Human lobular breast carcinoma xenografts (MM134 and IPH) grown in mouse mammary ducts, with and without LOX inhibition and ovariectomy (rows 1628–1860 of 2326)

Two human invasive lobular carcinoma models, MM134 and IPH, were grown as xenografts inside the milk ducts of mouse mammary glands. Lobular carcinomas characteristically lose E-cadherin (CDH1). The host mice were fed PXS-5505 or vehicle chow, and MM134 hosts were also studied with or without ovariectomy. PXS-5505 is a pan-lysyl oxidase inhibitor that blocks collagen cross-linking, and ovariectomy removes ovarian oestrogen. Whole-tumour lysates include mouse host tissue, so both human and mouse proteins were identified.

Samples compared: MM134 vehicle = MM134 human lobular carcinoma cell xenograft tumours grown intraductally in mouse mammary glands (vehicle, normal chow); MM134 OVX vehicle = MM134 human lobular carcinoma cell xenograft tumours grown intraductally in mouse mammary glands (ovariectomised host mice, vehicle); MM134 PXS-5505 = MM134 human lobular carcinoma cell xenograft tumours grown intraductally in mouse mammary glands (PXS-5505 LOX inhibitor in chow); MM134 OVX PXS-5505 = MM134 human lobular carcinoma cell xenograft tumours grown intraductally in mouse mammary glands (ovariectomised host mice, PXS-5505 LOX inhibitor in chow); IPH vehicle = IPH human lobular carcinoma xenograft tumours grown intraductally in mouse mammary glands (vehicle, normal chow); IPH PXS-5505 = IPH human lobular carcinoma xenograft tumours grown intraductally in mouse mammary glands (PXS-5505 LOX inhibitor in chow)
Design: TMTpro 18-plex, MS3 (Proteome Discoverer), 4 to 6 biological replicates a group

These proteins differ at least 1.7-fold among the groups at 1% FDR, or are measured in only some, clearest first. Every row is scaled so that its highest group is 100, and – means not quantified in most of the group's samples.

| gene name | protein name | organism | MM134 vehicle | MM134 OVX vehicle | MM134 PXS-5505 | MM134 OVX PXS-5505 | IPH vehicle | IPH PXS-5505 |
| --- | --- | --- | --- | --- | --- | --- | --- | --- |
| MIDEAS | Mitotic deacetylase-associated SANT domain protein | Homo sapiens | 100 | 92 | 91 | 69 | 47 | 44 |
| VMA22 | Vacuolar ATPase assembly protein VMA22 | Homo sapiens | 67 | 54 | 51 | 59 | 91 | 100 |
| TPR | Nucleoprotein TPR | Homo sapiens | 95 | 91 | 91 | 100 | 48 | 47 |
| LIMCH1 | LIM and calponin homology domains-containing protein 1 | Homo sapiens | 39 | 66 | 33 | 50 | 100 | 83 |
| DDX17 | Probable ATP-dependent RNA helicase DDX17 | Homo sapiens | 100 | 79 | 84 | 78 | 56 | 53 |
| ARMCX1 | Armadillo repeat-containing X-linked protein 1 | Homo sapiens | 81 | 100 | 80 | 86 | 48 | 40 |
| ACOT7 | Cytosolic acyl coenzyme A thioester hydrolase | Homo sapiens | 100 | 92 | 84 | 87 | 51 | 51 |
| Timm9 | Mitochondrial import inner membrane translocase subunit Tim9 | Mus musculus | 73 | 85 | 91 | 100 | 53 | 40 |
| Atp6v0d1 | V-type proton ATPase subunit d 1 | Mus musculus | 46 | 54 | 56 | 54 | 100 | 89 |
| JUNB | Transcription factor JunB | Homo sapiens | 71 | 63 | 51 | 41 | 100 | 93 |
| TMEM109 | Voltage-gated monoatomic cation channel TMEM109 | Homo sapiens | 74 | 33 | 31 | 29 | 100 | 95 |
| Fitm2 | Acyl-coenzyme A diphosphatase FITM2 | Mus musculus | 28 | 49 | 73 | 47 | 100 | 66 |
| CSK | Tyrosine-protein kinase CSK | Homo sapiens | 54 | 56 | 52 | 50 | 100 | 95 |
| FAM120C | Constitutive coactivator of PPAR-gamma-like protein 2 | Homo sapiens | 47 | 44 | 45 | 39 | 100 | 89 |
| HSPG2 | Basement membrane-specific heparan sulfate proteoglycan core protein | Homo sapiens | 77 | 74 | 89 | 100 | 36 | 35 |
| CANX | Calnexin | Homo sapiens | 78 | 52 | 55 | 52 | 100 | 95 |
| ATP5F1D | ATP synthase F(1) complex subunit delta, mitochondrial | Homo sapiens | 84 | 88 | 81 | 100 | 53 | 49 |
| EPHB3 | Ephrin type-B receptor 3 | Homo sapiens | 99 | 100 | 86 | 96 | 65 | 50 |
| ARPC3 | Actin-related protein 2/3 complex subunit 3 | Homo sapiens | 60 | 54 | 57 | 53 | 100 | 100 |
| PQBP1 | Polyglutamine-binding protein 1 | Homo sapiens | 100 | 76 | 87 | 76 | 48 | 50 |
| GNAQ | Guanine nucleotide-binding protein G(q) subunit alpha | Homo sapiens | 72 | 100 | 76 | 94 | 59 | 48 |
| PSMB3 | Proteasome subunit beta type-3 | Homo sapiens | 100 | 82 | 69 | 80 | 61 | 41 |
| RAPH1 | Ras-associated and pleckstrin homology domains-containing protein 1 | Homo sapiens | 55 | 50 | 50 | 46 | 100 | 86 |
| Ppp1r13b | Apoptosis-stimulating of p53 protein 1 | Mus musculus | 69 | 55 | 55 | 57 | 100 | 100 |
| FANCI | Fanconi anemia group I protein | Homo sapiens | 78 | 38 | 76 | 32 | 89 | 100 |
| ETHE1 | Persulfide dioxygenase ETHE1, mitochondrial | Homo sapiens | 47 | 46 | 45 | 53 | 100 | 86 |
| Mad2l2 | Mitotic spindle assembly checkpoint protein MAD2B | Mus musculus | 100 | 76 | 87 | 65 | 44 | 43 |
| GOLGA2 | Golgin subfamily A member 2 | Homo sapiens | 48 | 46 | 46 | 46 | 100 | 92 |
| RAB3D | Ras-related protein Rab-3D | Homo sapiens | 75 | 50 | 47 | 58 | 91 | 100 |
| SUMO4 | Small ubiquitin-related modifier 4 | Homo sapiens | 100 | 93 | 95 | 97 | 66 | 47 |
| LHPP | Phospholysine phosphohistidine inorganic pyrophosphate phosphatase | Homo sapiens | 95 | 100 | 97 | 99 | 53 | 55 |
| SIX4 | Homeobox protein SIX4 | Homo sapiens | 100 | 92 | 79 | 78 | 37 | 38 |
| NUP210 | Nuclear pore membrane glycoprotein 210 | Homo sapiens | 71 | 44 | 51 | 39 | 100 | 90 |
| AGFG1 | Arf-GAP domain and FG repeat-containing protein 1 | Homo sapiens | 68 | 54 | 59 | 54 | 100 | 89 |
| CDK1 | Cyclin-dependent kinase 1 | Homo sapiens | 81 | 41 | 100 | 41 | 87 | 79 |
| QRSL1 | Glutamyl-tRNA(Gln) amidotransferase subunit A, mitochondrial | Homo sapiens | 57 | 50 | 50 | 45 | 100 | 91 |
| CLIC1 | Chloride intracellular channel protein 1 | Homo sapiens | 61 | 50 | 50 | 50 | 100 | 90 |
| CGREF1 | Cell growth regulator with EF hand domain protein 1 | Homo sapiens | 61 | 47 | 71 | 48 | 93 | 100 |
| KIFC1 | Kinesin-like protein KIFC1 | Homo sapiens | 76 | 38 | 67 | 42 | 100 | 87 |
| Znf207 | BUB3-interacting and GLEBS motif-containing protein ZNF207 | Mus musculus | 100 | 74 | 79 | 72 | 57 | 51 |
| GMPR2 | GMP reductase 2 | Homo sapiens | 100 | 81 | 63 | 75 | 45 | 40 |
| PYCR2 | Pyrroline-5-carboxylate reductase 2 | Homo sapiens | 43 | 40 | 43 | 37 | 90 | 100 |
| AFG2A | ATPase family gene 2 protein homolog A | Homo sapiens | 89 | 78 | 100 | 84 | 38 | 39 |
| MEPCE | 7SK snRNA methylphosphate capping enzyme | Homo sapiens | 60 | 52 | 48 | 47 | 100 | 99 |
| VGLL4 | Transcription cofactor vestigial-like protein 4 | Homo sapiens | 100 | 84 | 82 | 85 | 47 | 52 |
| Tmed9 | Transmembrane emp24 domain-containing protein 9 | Mus musculus | 59 | 53 | 63 | 59 | 100 | 99 |
| Rab18 | Ras-related protein Rab-18 | Mus musculus | 52 | 53 | 53 | 59 | 93 | 100 |
| NOL3 | Nucleolar protein 3 | Homo sapiens | 90 | 100 | 75 | 98 | 53 | 53 |
| MRPL18 | Large ribosomal subunit protein uL18m | Homo sapiens | 100 | 77 | 91 | 73 | 57 | 37 |
| ATP2A2 | Sarcoplasmic/endoplasmic reticulum calcium ATPase 2 | Homo sapiens | 41 | 38 | 41 | 33 | 100 | 87 |
| CBX5 | Chromobox protein homolog 5 | Homo sapiens | 100 | 61 | 65 | 61 | 28 | 31 |
| LDHD | Probable D-lactate dehydrogenase, mitochondrial | Homo sapiens | 75 | 100 | 63 | 86 | 48 | 51 |
| DTYMK | Thymidylate kinase | Homo sapiens | 100 | 96 | 90 | 95 | 63 | 56 |
| EVL | Ena/VASP-like protein | Homo sapiens | 100 | 58 | 85 | 50 | 45 | 38 |
| ZC3H7A | Zinc finger CCCH domain-containing protein 7A | Homo sapiens | 51 | 44 | 50 | 41 | 100 | 85 |
| SPCS2 | Signal peptidase complex subunit 2 | Homo sapiens | 46 | 49 | 53 | 38 | 90 | 100 |
| DTD2 | D-aminoacyl-tRNA deacylase 2 | Homo sapiens | 95 | 100 | 81 | 96 | 41 | 46 |
| Aifm2 | Ferroptosis suppressor protein 1 | Mus musculus | 46 | 100 | 88 | 91 | 38 | 32 |
| HEBP1 | Heme-binding protein 1 | Homo sapiens | 100 | 91 | 86 | 88 | 53 | 59 |
| GLTP | Glycolipid transfer protein | Homo sapiens | 56 | 56 | 56 | 53 | 100 | 94 |
| TSC1 | Hamartin | Homo sapiens | 46 | 46 | 49 | 42 | 100 | 85 |
| PTGIS | Prostacyclin synthase | Homo sapiens | 100 | 62 | 71 | 50 | 46 | 34 |
| ABLIM1 | Actin-binding LIM protein 1 | Homo sapiens | 55 | 57 | 49 | 52 | 96 | 100 |
| UHRF1 | E3 ubiquitin-protein ligase UHRF1 | Homo sapiens | 100 | 44 | 86 | 32 | 63 | 62 |
| EIF2S2 | Eukaryotic translation initiation factor 2 subunit 2 | Homo sapiens | 63 | 55 | 67 | 58 | 100 | 98 |
| NUDT21 | Cleavage and polyadenylation specificity factor subunit 5 | Homo sapiens | 100 | 81 | 84 | 71 | 49 | 46 |
| NSMCE3 | Non-structural maintenance of chromosomes element 3 homolog | Homo sapiens | 100 | 78 | 88 | 74 | 43 | 42 |
| Rbpj | Recombining binding protein suppressor of hairless | Mus musculus | 100 | 73 | 78 | 74 | 49 | 48 |
| CHMP4B | Charged multivesicular body protein 4b | Homo sapiens | 55 | 51 | 47 | 50 | 93 | 100 |
| MYH14 | Myosin-14 | Homo sapiens | 48 | 49 | 50 | 53 | 100 | 96 |
| CCDC127 | Coiled-coil domain-containing protein 127 | Homo sapiens | 39 | 56 | 43 | 48 | 100 | 100 |
| PRKCI | Protein kinase C iota type | Homo sapiens | 55 | 54 | 56 | 53 | 95 | 100 |
| SCRN2 | Secernin-2 | Homo sapiens | 85 | 98 | 79 | 100 | 57 | 47 |
| PPP1R8 | Nuclear inhibitor of protein phosphatase 1 | Homo sapiens | 100 | 83 | 86 | 81 | 64 | 54 |
| MAP2K3 | Dual specificity mitogen-activated protein kinase kinase 3 | Homo sapiens | 52 | 61 | 69 | 62 | 100 | 100 |
| VPS52 | Vacuolar protein sorting-associated protein 52 homolog | Homo sapiens | 50 | 53 | 52 | 48 | 94 | 100 |
| FN3KRP | Ketosamine-3-kinase | Homo sapiens | 100 | 83 | 81 | 81 | 51 | 55 |
| TRUB1 | Pseudouridylate synthase TRUB1 | Homo sapiens | 92 | 100 | 82 | 83 | 50 | 50 |
| ATG16L1 | Autophagy-related protein 16-1 | Homo sapiens | 41 | 38 | 42 | 40 | 100 | 95 |
| ZNF706 | Zinc finger protein 706 | Homo sapiens | 46 | 56 | 51 | 52 | 100 | 98 |
| Apoc3 | Apolipoprotein C-III | Mus musculus | 53 | 71 | 71 | 100 | 31 | 35 |
| NBN | Nibrin | Homo sapiens | 50 | 40 | 45 | 38 | 100 | 77 |
| ITCH | E3 ubiquitin-protein ligase Itchy homolog | Homo sapiens | 45 | 40 | 40 | 38 | 100 | 81 |
| TXNRD2 | Thioredoxin reductase 2, mitochondrial | Homo sapiens | 85 | 100 | 86 | 96 | 53 | 53 |
| Ncf1 | Neutrophil cytosol factor 1 | Mus musculus | 55 | 54 | 63 | 50 | 88 | 100 |
| Ubp1 | Upstream-binding protein 1 | Mus musculus | 55 | 56 | 60 | 61 | 100 | 97 |
| NAXE | NAD(P)H-hydrate epimerase | Homo sapiens | 56 | 57 | 47 | 56 | 100 | 87 |
| QSOX2 | Sulfhydryl oxidase 2 | Homo sapiens | 56 | 45 | 41 | 41 | 100 | 88 |
| LSS | Lanosterol synthase | Homo sapiens | 45 | 35 | 31 | 41 | 100 | 73 |
| HMGN4 | High mobility group nucleosome-binding domain-containing protein 4 | Homo sapiens | 100 | 91 | 68 | 95 | 47 | 46 |
| EPHX2 | Bifunctional epoxide hydrolase 2 | Homo sapiens | 48 | 67 | 42 | 58 | 100 | 97 |
| VPS50 | Syndetin | Homo sapiens | 50 | 44 | 46 | 43 | 100 | 80 |
| FHOD1 | FH1/FH2 domain-containing protein 1 | Homo sapiens | 47 | 45 | 65 | 44 | 100 | 94 |
| PYCARD | Apoptosis-associated speck-like protein containing a CARD | Homo sapiens | 76 | 53 | 59 | 58 | 94 | 100 |
| PPP4R1 | Serine/threonine-protein phosphatase 4 regulatory subunit 1 | Homo sapiens | 53 | 41 | 55 | 49 | 100 | 97 |
| MAD2L1 | Mitotic spindle assembly checkpoint protein MAD2A | Homo sapiens | 100 | 50 | 83 | 55 | 41 | 42 |
| ZC3H15 | Zinc finger CCCH domain-containing protein 15 | Homo sapiens | 46 | 37 | 48 | 44 | 100 | 94 |
| TMLHE | Trimethyllysine dioxygenase, mitochondrial | Homo sapiens | 69 | 88 | 73 | 100 | 69 | 38 |
| ELAC2 | Zinc phosphodiesterase ELAC protein 2 | Homo sapiens | 59 | 49 | 55 | 52 | 100 | 93 |
| PNPO | Pyridoxine-5'-phosphate oxidase | Homo sapiens | 59 | 63 | 47 | 68 | 100 | 93 |
| RXYLT1 | Ribitol-5-phosphate xylosyltransferase 1 | Homo sapiens | 82 | 35 | 35 | 37 | 100 | 79 |
| ATP2C1 | Calcium-transporting ATPase type 2C member 1 | Homo sapiens | 44 | 49 | 48 | 49 | 100 | 95 |
| TIMM8B | Mitochondrial import inner membrane translocase subunit Tim8 B | Homo sapiens | 64 | 45 | 58 | 53 | 83 | 100 |
| Sema3c | Semaphorin-3C | Mus musculus | 57 | 39 | 58 | 48 | 85 | 100 |
| UBAC2 | Ubiquitin-associated domain-containing protein 2 | Homo sapiens | 53 | 53 | 53 | 58 | 100 | 97 |
| PLXNB2 | Plexin-B2 | Homo sapiens | 50 | 54 | 51 | 58 | 100 | 90 |
| PEPD | Xaa-Pro dipeptidase | Homo sapiens | 100 | 97 | 82 | 95 | 55 | 60 |
| Asf1a | Histone chaperone ASF1A | Mus musculus | 100 | 74 | 100 | 81 | 48 | 50 |
| Macroh2a1 | Core histone macro-H2A.1 | Mus musculus | 49 | 67 | 62 | 67 | 99 | 100 |
| EML4 | Echinoderm microtubule-associated protein-like 4 | Homo sapiens | 60 | 47 | 53 | 39 | 100 | 88 |
| VPS4B | Vacuolar protein sorting-associated protein 4B | Homo sapiens | 87 | 96 | 86 | 100 | 60 | 54 |
| Ppp2r2d | Serine/threonine-protein phosphatase 2A 55 kDa regulatory subunit B delta isoform | Mus musculus | 85 | 96 | 82 | 100 | 50 | 48 |
| TRAF2 | TNF receptor-associated factor 2 | Homo sapiens | 48 | 43 | 52 | 41 | 100 | 92 |
| PPHLN1 | Periphilin-1 | Homo sapiens | 100 | 81 | 79 | 75 | 55 | 50 |
| VILL | Villin-like protein | Homo sapiens | 74 | 100 | 85 | 90 | 34 | 47 |
| SCRN3 | Secernin-3 | Homo sapiens | 62 | 54 | 49 | 55 | 92 | 100 |
| JUP | Junction plakoglobin | Homo sapiens | 45 | 59 | 48 | 51 | 100 | 99 |
| Cbx3 | Chromobox protein homolog 3 | Mus musculus | 100 | 77 | 90 | 85 | 54 | 54 |
| PGAM1 | Phosphoglycerate mutase 1 | Homo sapiens | 85 | 86 | 100 | 93 | 48 | 46 |
| ZNF24 | Zinc finger protein 24 | Homo sapiens | 100 | 75 | 77 | 77 | 42 | 39 |
| DSTN | Destrin | Homo sapiens | 54 | 58 | 49 | 60 | 100 | 88 |
| HEATR1 | HEAT repeat-containing protein 1 | Homo sapiens | 54 | 48 | 51 | 38 | 100 | 95 |
| MAN1B1 | Endoplasmic reticulum mannosyl-oligosaccharide 1,2-alpha-mannosidase | Homo sapiens | 59 | 51 | 47 | 40 | 100 | 95 |
| TOR1AIP2 | Torsin-1A-interacting protein 2 | Homo sapiens | 64 | 56 | 56 | 55 | 100 | 90 |
| IGSF8 | Immunoglobulin superfamily member 8 | Homo sapiens | 100 | 69 | 55 | 66 | 40 | 38 |
| NUMB | Protein numb homolog | Homo sapiens | 51 | 50 | 52 | 47 | 100 | 92 |
| GART | Trifunctional purine biosynthetic protein adenosine-3 | Homo sapiens | 56 | 45 | 45 | 44 | 100 | 85 |
| MIOS | GATOR2 complex protein MIOS | Homo sapiens | 44 | 52 | 53 | 47 | 100 | 94 |
| ZFP91 | E3 ubiquitin-protein ligase ZFP91 | Homo sapiens | 100 | 76 | 95 | 62 | 51 | 40 |
| LIPA | Lysosomal acid lipase/cholesteryl ester hydrolase | Homo sapiens | 42 | 42 | 37 | 38 | 100 | 78 |
| Hk3 | Hexokinase-3 | Mus musculus | 45 | 64 | 55 | 58 | 83 | 100 |
| Rasip1 | Ras-interacting protein 1 | Mus musculus | 48 | 64 | 61 | 57 | 88 | 100 |
| CCDC47 | PAT complex subunit CCDC47 | Homo sapiens | 66 | 55 | 58 | 55 | 99 | 100 |
| Rmc1 | Regulator of MON1-CCZ1 complex | Mus musculus | 41 | 43 | 44 | 41 | 100 | 79 |
| GRSF1 | G-rich sequence factor 1 | Homo sapiens | 77 | 94 | 82 | 100 | 50 | 48 |
| FKBPL | FK506-binding protein-like | Homo sapiens | 58 | 53 | 57 | 54 | 90 | 100 |
| OSBPL1A | Oxysterol-binding protein-related protein 1 | Homo sapiens | 55 | 53 | 50 | 52 | 98 | 100 |
| SART1 | U4/U6.U5 tri-snRNP-associated protein 1 | Homo sapiens | 69 | 55 | 59 | 59 | 100 | 94 |
| MUC1 | Mucin-1 | Homo sapiens | 86 | 90 | 88 | 100 | 59 | 53 |
| AHSA1 | Activator of 90 kDa heat shock protein ATPase homolog 1 | Homo sapiens | 50 | 54 | 52 | 50 | 100 | 91 |
| BIRC6 | Dual E2 ubiquitin-conjugating enzyme/E3 ubiquitin-protein ligase BIRC6 | Homo sapiens | 41 | 42 | 49 | 45 | 96 | 100 |
| Nebl | LIM zinc-binding domain-containing Nebulette | Mus musculus | 90 | 100 | 78 | 96 | 60 | 54 |
| HSD17B4 | Peroxisomal multifunctional enzyme type 2 | Homo sapiens | 61 | 62 | 53 | 60 | 100 | 87 |
| ATP5PF | ATP synthase peripheral stalk subunit F6, mitochondrial | Homo sapiens | 100 | 84 | 77 | 85 | 52 | 52 |
| MCM5 | DNA replication licensing factor MCM5 | Homo sapiens | 100 | 44 | 93 | 36 | 72 | 65 |
| CDC27 | Cell division cycle protein 27 homolog | Homo sapiens | 57 | 48 | 52 | 40 | 100 | 96 |
| DCAF7 | DDB1- and CUL4-associated factor 7 | Homo sapiens | 100 | 64 | 85 | 66 | 50 | 45 |
| SON | Protein SON | Homo sapiens | 64 | 51 | 56 | 54 | 100 | 87 |
| EDEM3 | ER degradation-enhancing alpha-mannosidase-like protein 3 | Homo sapiens | 53 | 63 | 66 | 60 | 100 | 94 |
| ETNK1 | Ethanolamine kinase 1 | Homo sapiens | 57 | 45 | 53 | 52 | 100 | 96 |
| TASP1 | Threonine aspartase 1 | Homo sapiens | 57 | 48 | 48 | 52 | 100 | 91 |
| CA12 | Carbonic anhydrase 12 | Homo sapiens | 100 | 61 | 85 | 67 | 47 | 44 |
| MEX3C | RNA-binding E3 ubiquitin-protein ligase MEX3C | Homo sapiens | 100 | 78 | 86 | 93 | 43 | 59 |
| DNAJB11 | DnaJ homolog subfamily B member 11 | Homo sapiens | 73 | 52 | 62 | 47 | 100 | 86 |
| DNTTIP1 | Deoxynucleotidyltransferase terminal-interacting protein 1 | Homo sapiens | 99 | 100 | 78 | 78 | 53 | 48 |
| PPP1R11 | E3 ubiquitin-protein ligase PPP1R11 | Homo sapiens | 40 | 39 | 43 | 40 | 100 | 41 |
| CCNH | Cyclin-H | Homo sapiens | 100 | 83 | 77 | 75 | 42 | 45 |
| SDSL | Serine dehydratase-like | Homo sapiens | 49 | 54 | 45 | 50 | 100 | 91 |
| SNRPE | Small nuclear ribonucleoprotein E | Homo sapiens | 100 | 75 | 76 | 81 | 50 | 52 |
| SMARCE1 | SWI/SNF-related matrix-associated actin-dependent regulator of chromatin subfamily E member 1 | Homo sapiens | 100 | 85 | 88 | 88 | 54 | 52 |
| NUDT1 | Oxidized purine nucleoside triphosphate hydrolase | Homo sapiens | 100 | 61 | 84 | 69 | 60 | 45 |
| ABHD12 | Lysophosphatidylserine lipase ABHD12 | Homo sapiens | 61 | 39 | 34 | 33 | 100 | 92 |
| VPS33B | Vacuolar protein sorting-associated protein 33B | Homo sapiens | 50 | 57 | 52 | 50 | 100 | 92 |
| ASCC2 | Activating signal cointegrator 1 complex subunit 2 | Homo sapiens | 43 | 40 | 42 | 45 | 100 | 90 |
| YBX1 | Y-box-binding protein 1 | Homo sapiens | 100 | 75 | 100 | 87 | 59 | 51 |
| PODXL | Podocalyxin | Homo sapiens | 100 | 60 | 83 | 55 | 53 | 46 |
| CERT1 | Ceramide transfer protein | Homo sapiens | 100 | 90 | 81 | 86 | 37 | 42 |
| PDCD2L | Programmed cell death protein 2-like | Homo sapiens | 44 | 50 | 48 | 48 | 100 | 81 |
| Cbfb | Core-binding factor subunit beta | Mus musculus | 82 | 51 | 74 | 54 | 99 | 100 |
| IDH2 | Isocitrate dehydrogenase [NADP], mitochondrial | Homo sapiens | 56 | 63 | 48 | 49 | 100 | 94 |
| WASHC2C | WASH complex subunit 2C | Homo sapiens | 45 | 49 | 45 | 53 | 96 | 100 |
| Ppwd1 | Peptidylprolyl isomerase domain and WD repeat-containing protein 1 | Mus musculus | 100 | 89 | 100 | 92 | 54 | 54 |
| MCM6 | DNA replication licensing factor MCM6 | Homo sapiens | 100 | 41 | 86 | 32 | 63 | 59 |
| EIF3J | Eukaryotic translation initiation factor 3 subunit J | Homo sapiens | 100 | 89 | 94 | 96 | 63 | 54 |
| Mybbp1a | Myb-binding protein 1A | Mus musculus | 60 | 49 | 65 | 51 | 86 | 100 |
| COPZ1 | Coatomer subunit zeta-1 | Homo sapiens | 55 | 59 | 60 | 62 | 100 | 99 |
| FLAD1 | FAD synthase | Homo sapiens | 55 | 52 | 37 | 37 | 100 | 92 |
| WDHD1 | WD repeat and HMG-box DNA-binding protein 1 | Homo sapiens | 100 | 45 | 73 | 38 | 53 | 55 |
| HSPB1 | Heat shock protein beta-1 | Homo sapiens | 71 | 54 | 62 | 59 | 100 | 95 |
| TFCP2 | Alpha-globin transcription factor CP2 | Homo sapiens | 65 | 52 | 53 | 50 | 100 | 93 |
| EMC4 | ER membrane protein complex subunit 4 | Homo sapiens | 54 | 51 | 47 | 45 | 100 | 97 |
| CREB1 | Cyclic AMP-responsive element-binding protein 1 | Homo sapiens | 95 | 84 | 81 | 100 | 60 | 54 |
| IARS1 | Isoleucine--tRNA ligase, cytoplasmic | Homo sapiens | 52 | 43 | 52 | 38 | 100 | 94 |
| ASMTL | Probable bifunctional dTTP/UTP pyrophosphatase/methyltransferase protein | Homo sapiens | 89 | 100 | 78 | 80 | 44 | 47 |
| BSDC1 | BSD domain-containing protein 1 | Homo sapiens | 55 | 54 | 60 | 59 | 100 | 97 |
| ARRDC1 | Arrestin domain-containing protein 1 | Homo sapiens | 50 | 38 | 35 | 35 | 100 | 83 |
| CLYBL | Citramalyl-CoA lyase, mitochondrial | Homo sapiens | 85 | 100 | 74 | 93 | 56 | 58 |
| TM9SF1 | Transmembrane 9 superfamily member 1 | Homo sapiens | 46 | 42 | 44 | 41 | 100 | 79 |
| H6PD | GDH/6PGL endoplasmic bifunctional protein | Homo sapiens | 51 | 60 | 54 | 58 | 100 | 92 |
| GNB1 | Guanine nucleotide-binding protein G(I)/G(S)/G(T) subunit beta-1 | Homo sapiens | 86 | 100 | 84 | 96 | 59 | 56 |
| Cyth4 | Cytohesin-4 | Mus musculus | 48 | 55 | 51 | 52 | 100 | 88 |
| Ublcp1 | Ubiquitin-like domain-containing CTD phosphatase 1 | Mus musculus | 85 | 100 | 80 | 92 | 59 | 51 |
| ERBIN | Erbin | Homo sapiens | 100 | 84 | 82 | 76 | 53 | 46 |
| FOXO3 | Forkhead box protein O3 | Homo sapiens | 69 | 58 | 51 | 54 | 95 | 100 |
| TPD52L2 | Tumor protein D54 | Homo sapiens | 73 | 59 | 42 | 52 | 96 | 100 |
| MAPK13 | Mitogen-activated protein kinase 13 | Homo sapiens | 48 | 44 | 40 | 43 | 100 | 76 |
| TOR2A | Torsin-2A | Homo sapiens | 90 | 56 | 75 | 61 | 100 | 92 |
| SRA1 | Steroid receptor RNA activator 1 | Homo sapiens | 76 | 54 | 73 | 48 | 89 | 100 |
| PSMB8 | Proteasome subunit beta type-8 | Homo sapiens | 56 | 50 | 50 | 48 | 100 | 69 |
| WIPI2 | WD repeat domain phosphoinositide-interacting protein 2 | Homo sapiens | 62 | 56 | 63 | 53 | 93 | 100 |
| ATXN3 | Ataxin-3 | Homo sapiens | 98 | 84 | 97 | 100 | 46 | 56 |
| DNPH1 | 5-hydroxymethyl-dUMP N-hydrolase | Homo sapiens | 56 | 46 | 43 | 49 | 100 | 86 |
| SUCLG1 | Succinate--CoA ligase [ADP/GDP-forming] subunit alpha, mitochondrial | Homo sapiens | 90 | 100 | 74 | 70 | 53 | 50 |
| MEAK7 | MTOR-associated protein MEAK7 | Homo sapiens | 68 | 55 | 48 | 49 | 92 | 100 |
| ARHGAP12 | Rho GTPase-activating protein 12 | Homo sapiens | 43 | 50 | 47 | 45 | 100 | 99 |
| IDH3A | Isocitrate dehydrogenase [NAD] subunit alpha, mitochondrial | Homo sapiens | 58 | 54 | 49 | 62 | 89 | 100 |
| UGP2 | UTP--glucose-1-phosphate uridylyltransferase | Homo sapiens | 53 | 51 | 43 | 54 | 100 | 91 |
| XPNPEP1 | Xaa-Pro aminopeptidase 1 | Homo sapiens | 100 | 83 | 79 | 82 | 57 | 51 |
| TMUB1 | Transmembrane and ubiquitin-like domain-containing protein 1 | Homo sapiens | 100 | 83 | 82 | 84 | 45 | 37 |
| CAAP1 | Caspase activity and apoptosis inhibitor 1 | Homo sapiens | 100 | 83 | 78 | 95 | 49 | 50 |
| PNPLA8 | Calcium-independent phospholipase A2-gamma | Homo sapiens | 47 | 44 | 41 | 34 | 100 | 89 |
| BAG6 | Large proline-rich protein BAG6 | Homo sapiens | 51 | 53 | 48 | 51 | 100 | 75 |
| MAPDA | N6-Methyl-AMP deaminase | Homo sapiens | 84 | 97 | 92 | 100 | 58 | 56 |
| Syk | Tyrosine-protein kinase SYK | Mus musculus | 45 | 51 | 55 | 48 | 100 | 82 |
| APOOL | MICOS complex subunit MIC27 | Homo sapiens | 79 | 100 | 82 | 84 | 47 | 43 |
| PPA2 | Inorganic pyrophosphatase 2, mitochondrial | Homo sapiens | 82 | 100 | 79 | 94 | 55 | 52 |
| AARSD1 | Alanyl-tRNA editing protein Aarsd1 | Homo sapiens | 100 | 75 | 84 | 78 | 55 | 51 |
| DDRGK1 | DDRGK domain-containing protein 1 | Homo sapiens | 63 | 40 | 36 | 39 | 100 | 82 |
| LACTB | Serine beta-lactamase-like protein LACTB, mitochondrial | Homo sapiens | 52 | 62 | 52 | 61 | 95 | 100 |
| FAF1 | FAS-associated factor 1 | Homo sapiens | 100 | 71 | 76 | 72 | 45 | 46 |
| URB2 | Unhealthy ribosome biogenesis protein 2 homolog | Homo sapiens | 42 | 37 | 46 | 39 | 94 | 100 |
| Cnot2 | CCR4-NOT transcription complex subunit 2 | Mus musculus | 63 | 56 | 48 | 48 | 100 | 98 |
| NDUFAF2 | NADH dehydrogenase [ubiquinone] 1 alpha subcomplex assembly factor 2 | Homo sapiens | 100 | 84 | 68 | 77 | 45 | 50 |
| CRELD2 | Protein disulfide isomerase CRELD2 | Homo sapiens | 100 | 41 | 77 | 47 | 75 | 98 |
| TPK1 | Thiamine pyrophosphokinase 1 | Homo sapiens | 50 | 72 | 47 | 70 | 100 | 36 |
| Mettl9 | Protein-L-histidine N-pros-methyltransferase | Mus musculus | 55 | 60 | 57 | 63 | 89 | 100 |
| H2BC20P | Putative histone H2B type 2-C | Homo sapiens | 88 | 87 | 100 | 72 | 54 | 41 |
| Prpf31 | U4/U6 small nuclear ribonucleoprotein Prp31 | Mus musculus | 66 | 57 | 53 | 52 | 100 | 95 |
| UTP25 | U3 small nucleolar RNA-associated protein 25 homolog | Homo sapiens | 63 | 54 | 59 | 50 | 100 | 94 |
| PGRMC2 | Membrane-associated progesterone receptor component 2 | Homo sapiens | 60 | 60 | 47 | 55 | 87 | 100 |
| IFT122 | Intraflagellar transport protein 122 homolog | Homo sapiens | 85 | 100 | 99 | 92 | 51 | 52 |
| BIRC2 | Baculoviral IAP repeat-containing protein 2 | Homo sapiens | 56 | 57 | 47 | 54 | 100 | 96 |
| POLE4 | DNA polymerase epsilon subunit 4 | Homo sapiens | 100 | 50 | 86 | 55 | 49 | 43 |